**Type I and type II muscle fiber proteomes in men before and after 8 weeks of resistance training**

Skeletal muscle biopsies were taken from healthy men before and after an 8-week resistance training program. Individual fibers were typed by myosin heavy chain and pooled into type I (slow, oxidative) and type II (fast, more glycolytic) samples for each person and time point. Comparing the four groups separates stable differences between fiber types from the remodelling caused by training.

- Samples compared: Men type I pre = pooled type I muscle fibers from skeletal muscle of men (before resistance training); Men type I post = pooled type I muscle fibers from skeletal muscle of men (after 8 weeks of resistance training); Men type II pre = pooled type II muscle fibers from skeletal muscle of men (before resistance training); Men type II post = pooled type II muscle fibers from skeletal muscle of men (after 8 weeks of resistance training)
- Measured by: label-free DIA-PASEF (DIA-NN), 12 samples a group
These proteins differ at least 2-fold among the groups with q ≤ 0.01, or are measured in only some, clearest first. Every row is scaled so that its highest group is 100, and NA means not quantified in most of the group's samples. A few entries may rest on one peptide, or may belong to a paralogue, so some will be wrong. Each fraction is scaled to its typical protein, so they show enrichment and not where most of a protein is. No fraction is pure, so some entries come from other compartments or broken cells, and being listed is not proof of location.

| gene | accession | Men type I pre | Men type I post | Men type II pre | Men type II post |
| --- | --- | --- | --- | --- | --- |
| TNNI2 | P48788 | <1 | <1 | 100 | 90 |
| TNNC2 | P02585 | 1 | 1 | 100 | 94 |
| MYH2 | Q9UKX2 | 1 | 1 | 100 | 84 |
| TNNT3 | P45378 | 2 | 1 | 100 | 98 |
| MYBPC2 | Q14324 | 2 | 2 | 100 | 90 |
| TNNI1 | P19237 | 98 | 100 | 2 | 2 |
| TNNT1 | P13805 | 97 | 100 | 2 | 2 |
| TNNC1 | P63316 | 100 | 90 | 3 | 2 |
| MYL11 | Q96A32 | 3 | 2 | 100 | 99 |
| MYL3 | P08590 | 100 | 95 | 3 | 3 |
| MYOZ2 | Q9NPC6 | 98 | 100 | 3 | 4 |
| ATP2A2 | P16615 | 100 | 93 | 4 | 4 |
| TPM3 | P06753 | 100 | 100 | 4 | 4 |
| MYL6B | P14649 | 91 | 100 | 4 | 4 |
| MYH7 | P12883 | 100 | 94 | 4 | 5 |
| MYL2 | P10916 | 100 | 99 | 4 | 4 |
| PDLIM1 | O00151 | 100 | 98 | 8 | 9 |
| ATP2A1 | O14983 | 12 | 10 | 100 | 89 |
| DPYSL3 | Q14195 | 100 | 95 | 17 | 20 |
| CKB | P12277 | 100 | 75 | 13 | 15 |
| LDHB | P07195 | 100 | 94 | 15 | 16 |
| S100A13 | Q99584 | 15 | 29 | 41 | 100 |
| LDHA | P00338 | 24 | 28 | 100 | 100 |
| MYH4 | Q9Y623 | 9 | 8 | 100 | 74 |
| PGM5 | Q15124 | 100 | 88 | 31 | 40 |
| PDLIM7 | Q9NR12 | 28 | 29 | 100 | 77 |
| MYL1 | P05976 | 34 | 34 | 100 | 88 |
| CASQ2 | O14958 | 100 | 99 | 25 | 29 |
| ACSS1 | Q9NUB1 | 95 | 100 | 30 | 37 |
| AK1 | P00568 | 38 | 39 | 100 | 93 |
| CES2 | O00748 | 75 | 100 | 28 | 39 |
| ENO3 | P13929 | 37 | 38 | 100 | 87 |
| DNAH10 | Q8IVF4 | 28 | 29 | 100 | 90 |
| PGK1 | P00558 | 41 | 41 | 100 | 93 |
| MYL4 | P12829 | 29 | 30 | 100 | 87 |
| PHKG1 | Q16816 | 41 | 45 | 96 | 100 |
| ME2 | P23368 | 94 | 100 | 41 | 50 |
| GPD2 | P43304 | 43 | 37 | 100 | 80 |
| PHKB | Q93100 | 41 | 41 | 97 | 100 |
| HSPB6 | O14558 | 81 | 100 | 36 | 57 |
| SUOX | P51687 | 100 | 90 | 40 | 38 |
| MYH13 | Q9UKX3 | 100 | 91 | 30 | 31 |
| PFKM | P08237 | 46 | 45 | 100 | 99 |
| NAMPT | P43490 | 41 | 50 | 66 | 100 |
| CMBL | Q96DG6 | 52 | 46 | 100 | 79 |
| GPD1 | P21695 | 48 | 42 | 100 | 87 |
| LRRC39 | Q96DD0 | 91 | 100 | 41 | 44 |
| S100A6 | P06703 | 26 | 32 | 37 | 100 |
| ACTN3 | Q08043 | 11 | 10 | 100 | 73 |
| CYB5R1 | Q9UHQ9 | 97 | 100 | 40 | 47 |
| UNC45B | Q8IWX7 | 42 | 46 | 88 | 100 |
| PHKA1 | P46020 | 48 | 51 | 97 | 100 |
| PLIN5 | Q00G26 | 89 | 100 | 38 | 39 |
| FBP2 | O00757 | 46 | 45 | 100 | 98 |
| AKR1C3 | P42330 | 90 | 100 | 37 | 49 |
| CASQ1 | P31415 | 51 | 49 | 100 | 91 |
| CD38 | P28907 | 41 | 38 | 100 | 84 |
| ALDH1A1 | P00352 | 100 | 85 | 62 | 46 |
| PACSIN3 | Q9UKS6 | 50 | 52 | 94 | 100 |
| KTI12 | Q96EK9 | 100 | 77 | 25 | 26 |
| LSS | P48449 | 100 | 100 | 50 | 48 |
| TGM2 | P21980 | 97 | 100 | 48 | 50 |
| BDH1 | Q02338 | 100 | 84 | 45 | 42 |
| PYGM | P11217 | 53 | 50 | 100 | 87 |
| GLRX | P35754 | 48 | 42 | 100 | 89 |
| ECI2 | O75521 | 93 | 100 | 48 | 53 |
| ECH1 | Q13011 | 85 | 100 | 48 | 56 |
| MYOM3 | Q5VTT5 | 100 | 91 | 46 | 50 |
| APIP | Q96GX9 | 50 | 42 | 100 | 85 |
| MUSTN1 | Q8IVN3 | 49 | 39 | 100 | 79 |
| PEBP4 | Q96S96 | 40 | 38 | 100 | 63 |
| S100A4 | P26447 | 38 | 41 | 50 | 100 |
| JPH1 | Q9HDC5 | 48 | 49 | 100 | 88 |
| ALDH1B1 | P30837 | 44 | 46 | 64 | 100 |
| CARNS1 | A5YM72 | 49 | 63 | 70 | 100 |
| BPGM | P07738 | 52 | 45 | 100 | 82 |
| NDUFAF2 | Q8N183 | 100 | 100 | 34 | 50 |
| BST2 | Q10589 | 87 | 100 | 49 | 41 |
| AKR1C2 | P52895 | 93 | 100 | 49 | 70 |
| HNRNPA0 | Q13151 | 93 | 100 | 59 | 46 |
| TPPP3 | Q9BW30 | 100 | 93 | 46 | 71 |
| GIGYF2 | Q6Y7W6 | 91 | 100 | 45 | 52 |
| SYNRG | Q9UMZ2 | 46 | 43 | 100 | 97 |
| ART3 | Q13508 | 65 | 48 | 100 | 54 |
| MYBPH | Q13203 | 33 | 53 | 54 | 100 |
| UQCC2 | Q9BRT2 | 94 | 100 | 47 | 57 |
| PHIP | Q8WWQ0 | 100 | 92 | 52 | 43 |
| DNAJA4 | Q8WW22 | 83 | 100 | 49 | 71 |
| RBM3 | P98179 | 100 | 87 | 72 | 50 |
| UCHL1 | P09936 | 47 | 60 | 66 | 100 |
| CA8 | P35219 | 57 | 46 | 100 | 74 |
| RPL12 | P30050 | 50 | 57 | 80 | 100 |
| CHCHD7 | Q9BUK0 | 83 | 100 | 49 | 55 |
| XIRP2 | A4UGR9 | 44 | 40 | 100 | 62 |
| S100A16 | Q96FQ6 | 50 | 58 | 59 | 100 |

The groups split cleanly by contractile isoform: fast troponins (TNNI2, TNNT3, TNNC2), MYH2, MYBPC2 and the fast calcium pump ATP2A1 are almost confined to type II pools, while slow troponins, MYH7, MYL3, TPM3 and ATP2A2 belong to type I pools. Metabolic isoforms follow the same split, with LDHA and AK1 higher in type II fibers and LDHB higher in type I fibers, which also carry somewhat more mitochondrial protein overall. Differences between the pre- and post-training pools are much smaller than those between fiber types; S100A13 is one of the clearer examples, rising in type II fibers after training.